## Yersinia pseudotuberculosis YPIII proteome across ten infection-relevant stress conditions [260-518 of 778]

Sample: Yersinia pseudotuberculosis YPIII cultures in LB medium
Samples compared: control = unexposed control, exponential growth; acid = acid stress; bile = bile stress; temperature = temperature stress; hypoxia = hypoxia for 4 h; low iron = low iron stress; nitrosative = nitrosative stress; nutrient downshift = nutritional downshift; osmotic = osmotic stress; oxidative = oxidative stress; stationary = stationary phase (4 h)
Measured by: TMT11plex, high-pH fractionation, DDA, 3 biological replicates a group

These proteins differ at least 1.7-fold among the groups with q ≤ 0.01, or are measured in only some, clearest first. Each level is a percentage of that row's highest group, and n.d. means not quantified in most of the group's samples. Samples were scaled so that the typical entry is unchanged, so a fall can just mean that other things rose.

symbol,description,control,acid,bile,temperature,hypoxia,low iron,nitrosative,nutrient downshift,osmotic,oxidative,stationary
YPK_2171,Extracellular solute-binding protein family 1,49,55,59,33,100,50,51,55,39,50,56
YPK_3014,Zinc ribbon-containing protein,61,62,51,70,100,69,65,65,61,66,43
YPK_2943,UDP-glucose 4-epimerase,30,29,32,48,100,31,35,35,29,30,42
YPK_0078,Aromatic amino acid transport protein AroP,80,91,81,67,54,66,73,59,100,74,33
YPK_0077,,80,94,78,81,68,86,100,87,98,90,34
YPK_1600,"Cationic amino acid ABC transporter, periplasmic binding protein",90,91,58,94,70,90,98,91,36,87,100
YPK_1894,"Phage shock protein A, PspA",61,66,74,100,62,78,69,66,68,72,40
YPK_0438,Phytase-like domain-containing protein,100,72,78,73,66,81,70,65,58,77,32
YPK_3938,Delta-aminolevulinic acid dehydratase,45,48,51,48,100,48,47,46,48,47,75
YPK_1538,"Cationic amino acid ABC transporter, periplasmic binding protein",84,77,59,83,56,80,84,94,40,78,100
msrB,Peptide methionine sulfoxide reductase MsrB,63,63,42,55,51,62,61,64,56,58,100
YPK_4132,Transcriptional regulatory protein CpxR,41,37,38,50,100,39,40,44,36,40,37
YPK_2517,Amino acid permease-associated region,82,88,82,55,44,87,84,81,100,82,41
rpoZ,DNA-directed RNA polymerase subunit omega,61,72,100,33,20,47,61,58,53,51,27
YPK_1799,ABC transporter related,43,48,45,58,100,42,44,37,42,41,52
YPK_0601,Polyketide cyclase/dehydrase,26,30,32,26,100,28,32,26,26,26,38
dapD,"2,3,4,5-tetrahydropyridine-2,6-dicarboxylate N-succinyltransferase",55,55,45,56,100,54,56,53,54,53,86
YPK_3165,Copper-exporting P-type ATPase,39,39,44,46,69,100,46,38,43,39,36
YPK_0436,Sugar isomerase (SIS),30,30,34,30,100,34,33,33,34,32,46
PIBX043,,95,59,100,94,60,81,49,57,45,73,52
YPK_0166,YdgH/BhsA/McbA-like domain-containing protein,69,100,59,59,61,66,85,78,31,80,35
YPK_3780,DUF3757 domain-containing protein,66,70,60,86,100,70,67,76,30,66,56
YPK_1648,"CRISPR-associated protein, Csy3 family",49,51,52,54,100,47,49,49,50,46,48
YPK_4005,UPF0261 protein YPK_4005,42,38,38,100,59,43,41,45,39,41,39
pepT,Peptidase T,26,25,34,44,100,29,31,29,27,28,26
YPK_1814,ABC transporter related,74,68,75,71,46,100,66,70,72,89,40
YPK_1740,Cold shock-like protein CspB,94,99,73,55,44,94,100,97,96,95,48
YPK_2750,Transport system permease protein,93,96,100,91,52,97,94,84,100,88,38
YPK_0515,Toluene tolerance family protein,66,68,48,75,100,71,66,71,31,73,77
tdh,L-threonine 3-dehydrogenase,49,50,49,49,86,49,51,51,51,47,100
YPK_0127,Periplasmic binding protein/LacI transcriptional regulator,48,51,44,51,100,46,52,48,32,47,79
YPK_1506,Long-chain fatty acid transport protein,94,100,91,89,56,94,86,90,100,87,43
YPK_1901,Uncharacterized protein,50,43,51,100,49,46,40,48,38,46,42
YPK_3357,Phospho-2-dehydro-3-deoxyheptonate aldolase,47,45,45,45,100,46,48,52,44,48,63
YPK_2998,N-acetylglucosamine-6-phosphate deacetylase,47,44,47,56,100,46,49,49,49,55,72
YPK_1277,Iron-sulfur cluster assembly scaffold protein IscU,81,100,61,52,45,83,94,74,80,84,58
YPK_2474,Cold shock-like protein CspB,97,100,73,59,41,95,98,93,90,92,50
YPK_1815,Periplasmic solute binding protein,66,57,52,61,49,90,65,69,39,100,45
YPK_2469,TonB-dependent siderophore receptor,98,97,100,96,62,96,90,90,92,91,49
YPK_1953,Putative virulence factor SrfB,78,78,100,78,43,83,57,52,48,92,49
hutU,Urocanate hydratase,86,96,75,87,65,87,100,90,97,90,44
YPK_2229,,87,100,76,89,56,89,97,89,96,90,44
lolA,Outer-membrane lipoprotein carrier protein,96,94,70,99,89,96,92,98,48,95,100
YPK_1940,YdgH/BhsA/McbA-like domain-containing protein,64,60,47,48,71,62,60,58,51,61,100
YPK_0037,Molybdopterin oxidoreductase Fe4S4 region,35,37,40,35,100,35,44,37,44,36,46
YPK_3177,Lipopolysaccharide biosynthesis protein,84,84,94,47,88,86,87,81,97,84,100
YPK_2752,Amino acid permease-associated region,82,86,98,77,62,85,83,86,100,84,47
fadB,Fatty acid oxidation complex subunit alpha,65,68,65,63,46,65,74,100,75,66,65
YPK_0162,4-alpha-glucanotransferase,55,52,48,52,100,51,53,89,53,51,58
YPK_2117,UPF0260 protein YPK_2117,97,88,82,77,100,71,46,54,72,26,86
YPK_0585,Glycoamylase-like domain-containing protein,60,53,49,79,100,52,61,76,37,45,65
YPK_3397,"Transcriptional regulator, DeoR family",38,42,44,41,100,39,44,48,45,40,77
YPK_3271,Alpha amylase catalytic region,43,45,49,43,81,45,48,100,45,48,44
YPK_2751,Periplasmic binding protein,99,79,75,75,57,100,94,96,48,92,55
YPK_2519,Glycerol dehydrogenase,40,45,50,43,46,47,100,76,42,44,38
YPK_0248,Catabolite activator protein,54,49,51,51,82,52,52,59,49,54,100
YPK_0668,Iron-containing alcohol dehydrogenase,86,70,78,71,100,80,73,69,70,79,47
YPK_2251,Ferrous iron transport protein,88,80,67,82,100,84,79,95,48,82,99
YPK_0858,,67,64,47,69,85,69,66,67,64,63,100
YPK_0783,L-lysine 6-monooxygenase (NADPH),91,87,96,89,39,95,82,84,80,100,35
YPK_1848,FeS assembly protein SufB,69,76,63,66,40,70,74,65,100,77,38
YPK_3934,,66,72,65,67,46,66,70,100,71,64,74
YPK_2466,"PTS system, mannose/fructose/sorbose family, IID subunit",46,40,51,50,100,43,43,45,46,42,49
YPK_2692,ATP-dependent Clp protease ATP-binding subunit ClpA,69,53,67,76,73,65,58,100,48,76,65
YPK_4081,Pyridine nucleotide-disulphide oxidoreductase dimerisation region,30,31,30,40,43,29,32,32,30,100,33
YPK_1429,Cysteine synthase,60,60,45,57,50,55,59,100,57,66,100
YPK_2464,PTS system mannose-specific EIIAB component,54,43,55,54,100,50,45,46,46,47,55
YPK_0261,Taurine dioxygenase,33,29,33,34,33,35,34,100,33,35,28
YPK_3411,Cytochrome-c peroxidase,20,16,25,21,100,15,21,20,19,21,16
obg,GTPase Obg,95,100,80,99,68,95,98,87,92,88,48
fliT,Flagellar protein FliT,49,68,88,58,24,81,100,61,77,88,53
YPK_2068,Oligopeptide transport system permease protein OppC,76,76,75,68,47,71,75,74,91,70,100
YPK_3686,Extracellular solute-binding protein family 5,64,60,50,63,100,59,62,61,44,61,87
YPK_0548,Periplasmic protein YqjC,90,89,70,100,94,89,87,86,45,85,76
YPK_1579,D-isomer specific 2-hydroxyacid dehydrogenase NAD-binding,27,25,29,30,100,26,28,26,24,26,35
YPK_1849,FeS assembly ATPase SufC,95,94,85,90,54,100,89,87,91,98,52
YPK_1549,"Transcriptional regulator, LacI family",49,45,57,54,56,51,47,84,54,100,40
YPK_0673,Biopolymer transport protein ExbD,94,81,97,93,51,100,87,92,90,92,49
YPK_2650,Aminotransferase,62,60,49,62,81,58,61,67,61,58,100
YPK_0736,17 kDa surface antigen,51,50,56,49,100,50,52,54,53,52,65
araA,L-arabinose isomerase,39,37,49,38,100,38,42,36,40,40,40
YPK_0564,Acid-resistance membrane protein,45,45,46,55,100,43,48,41,52,42,40
YPK_3614,"ATPase, P-type (Transporting), HAD superfamily, subfamily IC",28,22,33,38,100,43,27,56,37,40,26
YPK_2369,Bifunctional protein PutA,46,47,49,45,52,45,51,51,57,48,100
YPK_3875,Tellurite resistance TerB,55,50,62,100,47,56,52,50,61,55,57
deoA,Thymidine phosphorylase,54,49,53,67,100,50,51,54,48,53,47
YPK_0114,Glutathione reductase,53,55,45,55,53,54,55,60,53,100,59
YPK_2976,DNA repair protein RecN,60,58,62,57,46,57,51,43,46,100,60
YPK_1883,Glutathione S-transferase domain,53,46,45,59,100,53,55,53,54,54,79
YPK_2973,Citrate synthase,51,54,52,50,55,51,55,56,59,52,100
YPK_0970,Binding-protein-dependent transport systems inner membrane component,41,30,41,35,84,33,33,43,32,29,100
lsrB,Autoinducer 2-binding protein LsrB,83,100,68,87,64,82,87,85,41,82,47
YPK_1659,Uncharacterized protein,55,100,83,29,21,55,81,98,50,57,29
YPK_0111,Glycerate kinase,91,100,85,96,74,95,100,93,96,94,41
YPK_2268,Acetyl-CoA hydrolase/transferase,42,45,48,60,100,47,45,55,41,47,70
YPK_3873,Stress protein,65,58,51,81,100,63,59,60,58,61,85
eco,Ecotin,78,77,59,82,74,81,81,82,48,82,100
YPK_2937,"Molybdenum ABC transporter, periplasmic molybdate-binding protein",89,86,64,89,96,81,78,90,37,83,100
YPK_0976,"Transcriptional regulator, LacI family",64,48,67,94,100,58,52,63,50,58,54
YPK_0229,,49,48,46,55,74,54,54,53,53,51,100
xseB,Exodeoxyribonuclease 7 small subunit,40,63,100,19,32,31,47,44,34,31,31
YPK_1574,YhcH/YjgK/YiaL family protein,40,39,38,44,100,41,43,39,44,41,54
YPK_0528,Uncharacterized protein,93,93,75,68,82,94,94,100,33,93,82
YPK_0486,Succinic semialdehyde dehydrogenase,63,61,62,60,100,60,64,61,62,62,48
YPK_2100,Serine/threonine kinase YeaG,86,93,90,86,80,84,94,85,100,88,50
YPK_0498,Endoribonuclease L-PSP,66,61,41,62,61,64,60,63,55,58,100
YPK_3297,Glycerophosphoryl diester phosphodiesterase,69,72,55,44,70,70,72,72,47,71,100
YPK_3404,Fumarate hydratase class I,59,64,52,56,90,57,66,56,67,58,100
YPK_1360,thioredoxin-dependent peroxiredoxin,66,50,47,60,100,59,52,61,50,61,87
YPK_1694,PTS system glucose-specific EIICB component,86,74,93,100,85,87,83,81,92,83,40
YPK_2096,Glyceraldehyde-3-phosphate dehydrogenase,59,52,52,64,100,58,52,51,49,55,49
YPK_3214,Haemolysin expression modulating family protein,89,100,93,58,39,77,85,73,76,79,43
YPK_3490,Acetyltransferase component of pyruvate dehydrogenase complex,100,95,99,96,67,96,90,92,97,90,53
tal,Transaldolase,63,60,53,62,97,65,61,63,61,79,100
tpiA,Triosephosphate isomerase,52,46,45,58,100,52,50,51,48,52,60
YPK_1210,"Transcriptional regulator, XRE family",54,56,43,100,62,53,50,51,49,53,62
YPK_0990,PTS system mannose/fructose/sorbose family IID component,36,36,52,39,100,38,39,36,41,39,51
thiI,tRNA sulfurtransferase,96,97,94,89,65,92,99,91,100,90,53
cysD,Sulfate adenylyltransferase subunit 2,47,46,44,46,40,41,41,100,43,59,70
YPK_3045,Monosaccharide-transporting ATPase,87,89,74,97,97,94,100,99,46,94,69
YPK_3529,Catabolite repressor/activator,53,56,63,59,100,55,56,54,57,52,62
YPK_3582,,53,55,53,51,57,52,60,56,63,55,100
YPK_1735,Inner membrane protein ylaC,78,87,84,44,89,76,72,60,70,74,100
YPK_0096,Pectate lyase,47,45,55,29,100,45,46,47,41,48,58
YPK_1428,Phosphocarrier protein HPr,87,77,52,99,70,99,100,93,80,95,52
rpmE,Large ribosomal subunit protein bL31,100,99,68,92,50,93,87,87,87,87,53
YPK_2581,Probable ATP-binding protein YbiT,99,99,96,87,61,93,100,88,100,89,55
YPK_1031,Protein tas,69,57,54,65,100,61,59,77,53,64,72
rlmE,Ribosomal RNA large subunit methyltransferase E,83,81,75,100,55,79,80,76,83,75,51
YPK_3617,OmpA/MotB domain protein,73,82,85,34,93,79,74,77,82,78,100
cutC,PF03932 family protein CutC,65,62,52,69,80,66,62,68,65,65,100
YPK_1020,Beta-lactamase domain protein,66,68,60,68,100,66,68,67,40,71,94
ghrB,Glyoxylate/hydroxypyruvate reductase B,43,53,53,45,100,44,42,45,39,46,59
YPK_0141,,58,57,50,56,100,59,61,65,59,59,94
rlmN,Dual-specificity RNA methyltransferase RlmN,95,100,86,89,55,92,93,83,97,90,61
YPK_3409,TonB-dependent receptor,89,81,80,99,58,99,87,92,67,100,48
YPK_0492,Cytochrome b562,100,82,60,87,87,81,79,86,37,78,79
YPK_1903,,71,65,46,71,56,70,69,68,69,73,100
YPK_1838,NLP/P60 protein,59,71,65,31,79,57,51,55,67,50,100
YPK_2703,,95,69,100,85,76,84,76,72,70,84,47
YPK_1943,Universal stress protein E,91,89,66,100,91,90,90,96,89,86,52
nrdI,Protein NrdI,47,58,70,72,55,51,53,55,43,100,33
YPK_2364,Deferrochelatase,68,93,100,67,32,65,63,43,60,80,32
YPK_2947,PsiF repeat protein,67,100,96,53,55,58,91,77,69,88,31
YPK_2654,Peptidoglycan-binding domain 1 protein,78,75,80,48,100,69,73,79,71,74,81
YPK_0997,Chondroitin sulfate ABC lyase,64,57,81,46,100,63,75,63,72,66,84
YPK_3946,DNA recombination protein RmuC,53,52,63,56,100,56,56,55,57,57,62
YPK_0697,Fimbrial protein,45,55,46,36,100,43,44,45,32,43,45
YPK_3549,Uncharacterized protein,74,45,56,64,100,64,54,50,36,56,94
YPK_4075,Inner membrane protein,51,57,72,26,100,55,60,81,52,47,61
serC,Phosphoserine aminotransferase,62,53,59,56,75,60,56,59,58,61,100
YPK_3049,methylmalonate-semialdehyde dehydrogenase (CoA acylating),85,90,85,100,62,83,88,86,88,86,51
YPK_1767,Uncharacterized protein,83,100,67,42,37,73,79,82,63,91,54
YPK_2496,"TRAP dicarboxylate transporter, DctP subunit",88,57,90,42,91,96,96,100,58,90,63
gcvH,Glycine cleavage system H protein,36,37,35,35,100,34,36,35,34,34,70
crl,Sigma factor-binding protein Crl,74,54,78,73,60,70,59,86,45,84,100
YPK_0088,4-phytase,65,63,55,64,52,65,65,100,50,65,59
YPK_2833,Methyl-accepting chemotaxis sensory transducer with Cache sensor,91,85,100,78,66,89,85,90,93,92,55
YPK_2168,ABC transporter related,48,45,58,43,100,43,43,53,44,42,53
YPK_0130,PfkB domain protein,51,49,50,55,100,47,45,47,45,50,70
YPK_3425,,52,31,44,48,37,40,31,100,28,39,53
PIBX074,,77,92,100,65,46,79,87,69,67,79,62
YPK_2428,FlgN family protein,66,100,89,75,30,68,68,37,53,70,43
rpsO,Small ribosomal subunit protein uS15,92,94,89,100,53,89,87,79,93,82,64
rplR,Large ribosomal subunit protein uL18,96,96,100,96,54,94,93,87,100,87,67
YPK_1146,"PTS system N,N'-diacetylchitobiose-specific EIIA component",46,54,69,51,100,47,50,53,47,46,75
YPK_1924,,49,43,49,48,100,50,46,45,42,54,94
YPK_2396,Flagellar hook-length control protein,45,100,65,43,37,62,66,37,39,59,64
YPK_3360,Salt-induced outer membrane protein,100,97,95,93,63,96,91,86,97,89,54
YPK_3468,,64,60,52,69,59,63,61,70,59,64,100
YPK_1854,,41,53,72,37,94,41,87,60,100,62,32
YPK_2415,Flagellar hook-associated protein 3,82,100,76,64,41,72,69,56,59,69,60
rpmD,Large ribosomal subunit protein uL30,77,90,100,72,37,73,68,66,65,65,41
rimM,Ribosome maturation factor RimM,73,69,59,100,51,74,73,70,72,71,54
YPK_3987,Probable queuosine precursor transporter,70,85,72,48,37,72,69,63,81,100,22
YPK_1047,Membrane-bound lytic murein transglycosylase A,80,58,93,30,47,69,57,93,100,67,71
YPK_2502,Polysaccharide deacetylase,89,100,83,92,67,90,97,82,89,87,40
lsrK,Autoinducer-2 kinase,68,70,63,60,65,68,76,100,72,66,46
rplC,Large ribosomal subunit protein uL3,96,97,92,96,55,93,88,86,100,86,67
rplT,Large ribosomal subunit protein bL20,88,89,96,88,56,87,89,80,100,87,63
YPK_0176,Heat shock protein 15,58,56,57,100,55,58,52,51,53,55,49
PIBX036,,81,86,100,56,62,97,99,82,95,99,79
YPK_2039,Pseudouridine synthase,88,96,99,89,63,88,92,84,100,85,56
rpsK,Small ribosomal subunit protein uS11,96,98,91,93,55,91,85,82,100,87,66
YPK_3709,Extracellular solute-binding protein family 1,83,88,67,82,100,78,87,81,47,77,70
YPK_1124,Cold shock-like protein CspB,95,94,71,72,41,93,89,100,93,84,43
grpE,Protein GrpE,63,51,73,100,61,70,63,61,63,68,60
YPK_2438,Ferritin,37,40,38,49,100,52,59,50,48,47,56
YPK_2898,,88,91,94,85,63,86,92,87,100,83,46
rplD,Large ribosomal subunit protein uL4,98,99,83,99,56,94,89,85,100,85,66
rplU,Large ribosomal subunit protein bL21,98,100,97,94,57,93,93,87,100,86,67
YPK_2928,,45,44,47,43,49,46,47,49,48,45,100
astD,N-succinylglutamate 5-semialdehyde dehydrogenase,85,100,76,91,60,91,100,90,99,97,57
hfq,RNA-binding protein Hfq,38,70,100,24,25,35,56,48,61,51,33
YPK_3153,Peptidyl-prolyl cis-trans isomerase,89,76,50,74,79,82,77,82,77,82,100
YPK_1062,UPF0325 protein YPK_1062,49,46,51,48,100,49,50,51,52,48,58
PIBX062,,82,83,92,61,77,84,75,56,47,100,87
cif,Protein-glutamine deamidase Cif,75,75,100,75,42,84,74,73,71,84,63
YPK_3773,DUF1107 domain-containing protein,81,80,81,77,91,100,58,79,42,76,43
rplE,Large ribosomal subunit protein uL5,93,100,89,99,55,94,90,84,97,86,63
YPK_0988,N-acetylglucosamine-6-phosphate deacetylase,42,43,41,49,100,44,46,47,42,43,77
rpsI,Small ribosomal subunit protein uS9,99,100,100,98,57,96,93,91,100,90,68
YPK_2070,Periplasmic oligopeptide-binding protein OppA,85,89,58,83,53,82,94,100,58,88,78
lacZ,Beta-galactosidase,51,54,63,50,100,51,61,58,62,60,64
xylA,Xylose isomerase,42,47,55,45,100,43,49,47,46,45,42
YPK_1733,"Transcriptional regulator, AsnC family",54,53,61,56,100,48,48,49,51,49,58
YPK_2363,NAD(P)H dehydrogenase (quinone),72,73,56,68,91,69,68,67,69,68,100
katG,Catalase-peroxidase,71,79,63,72,51,69,89,76,82,100,94
eno,Enolase,70,70,54,89,100,71,68,68,64,66,69
rplM,Large ribosomal subunit protein uL13,98,96,92,98,57,98,94,90,100,89,67
rplX,Large ribosomal subunit protein uL24,99,100,79,97,57,94,86,76,100,88,70
YPK_1179,,93,94,98,90,70,93,94,91,100,88,57
PIBX091,,79,100,88,90,59,96,94,90,84,82,52
ilvC,Ketol-acid reductoisomerase (NADP(+)),53,47,54,54,100,53,52,66,47,55,59
YPK_3958,Glycerophosphodiester phosphodiesterase,58,54,55,65,100,60,64,71,58,62,77
YPK_2106,Bcr/CflA family efflux transporter,88,89,97,85,57,91,89,87,100,81,50
rplK,Large ribosomal subunit protein uL11,99,97,85,100,57,95,91,84,94,86,68
YPK_1501,Cytochrome c-type biogenesis protein CcmF,60,57,74,52,100,57,59,56,68,57,71
ackA,Acetate kinase,100,96,75,96,94,99,93,89,88,93,58
YPK_2885,Peptidase S11 D-alanyl-D-alanine carboxypeptidase 1,91,96,100,55,52,79,67,83,68,73,45
YPK_0777,Uncharacterized protein,80,82,100,75,45,84,86,82,88,82,87
rpmF,Large ribosomal subunit protein bL32,84,100,63,95,57,96,90,84,70,88,54
pgi,Glucose-6-phosphate isomerase,60,56,58,60,86,60,65,58,61,100,57
YPK_2708,Putative lipoprotein,53,57,72,56,100,60,65,68,67,60,87
rpsJ,Small ribosomal subunit protein uS10,100,96,77,98,56,94,89,85,93,86,67
YPK_1376,Binding-protein-dependent transport systems inner membrane component,75,83,87,70,55,71,95,85,100,79,55
YPK_0853,Fructose-bisphosphate aldolase,83,79,54,87,100,83,77,85,73,79,80
rplV,Large ribosomal subunit protein uL22,100,98,88,99,56,95,94,87,99,91,68
PIBX075,,100,99,98,96,57,100,98,81,97,98,60
YPK_2067,"Oligopeptide/dipeptide ABC transporter, ATPase subunit",80,90,93,80,57,82,84,92,98,83,100
YPK_3763,YdgH/BhsA/McbA-like domain-containing protein,65,58,79,75,32,64,58,65,59,100,38
YPK_0241,Glycoside hydrolase family 4,40,40,39,47,100,40,43,43,42,43,47
YPK_2949,Phospho-2-dehydro-3-deoxyheptonate aldolase,63,60,58,63,100,64,63,66,63,64,87
YPK_0285,,97,100,77,96,54,89,83,76,92,81,68
actP,Cation/acetate symporter ActP,77,88,90,74,49,75,87,75,100,77,51
YPK_2422,Flagellar hook protein FlgE,93,96,83,57,74,96,95,99,72,93,100
YPK_0558,,79,80,82,73,57,76,84,88,100,76,98
rplF,Large ribosomal subunit protein uL6,98,100,81,100,57,94,89,84,92,87,66
YPK_0147,,27,20,22,100,25,26,21,25,21,24,20
rplB,Large ribosomal subunit protein uL2,89,86,86,87,54,87,85,81,100,84,60
YPK_0875,tRNA-modifying protein YgfZ,82,68,54,76,100,82,72,82,69,77,100
YPK_1555,Citrate transporter,46,46,58,49,100,44,46,51,47,47,40
YPK_0547,DUF883 domain-containing protein,42,54,69,55,100,66,61,62,75,69,75
YPK_1649,"CRISPR-associated protein, Csy4 family",51,51,49,55,100,49,49,52,51,50,55
YPK_2118,Fumarylacetoacetate (FAA) hydrolase,76,69,56,77,84,74,75,72,71,72,100
YPK_1869,Lactoylglutathione lyase,81,79,54,83,100,78,77,74,72,74,92
rpsL,Small ribosomal subunit protein uS12,95,100,90,96,57,93,91,85,94,88,65
rpmH,Large ribosomal subunit protein bL34,86,100,71,89,54,93,82,76,63,83,55
YPK_3445,Superoxide dismutase [Cu-Zn],82,84,61,83,60,89,89,87,53,84,100
rplN,Large ribosomal subunit protein uL14,92,99,94,100,57,93,88,87,95,85,68
YPK_2918,Inner membrane protein YbhL,63,100,90,54,92,61,58,83,66,58,79
YPK_2996,"PTS system, N-acetylglucosamine-specific IIBC subunit",43,47,52,45,100,42,50,50,55,51,69
YPK_1594,Glycosyl transferase family 3,55,54,54,55,100,58,53,64,62,64,75
YPK_2487,ABC transporter related,91,94,99,82,66,93,97,89,100,93,53
YPK_1696,Histidine triad (HIT) protein,80,76,56,78,93,79,72,85,70,73,100
YPK_3332,"Amidohydrolase, AtzE family",63,60,63,52,100,58,65,69,64,62,61
rpmC,Large ribosomal subunit protein uL29,89,97,100,69,48,95,99,98,100,87,44
YPK_3710,Alginate lyase domain-containing protein,42,40,42,35,91,38,39,48,38,43,100
YPK_3776,"2',3'-cyclic-nucleotide 2'-phosphodiesterase/3'-nucleotidase",63,50,57,59,100,56,57,59,45,57,85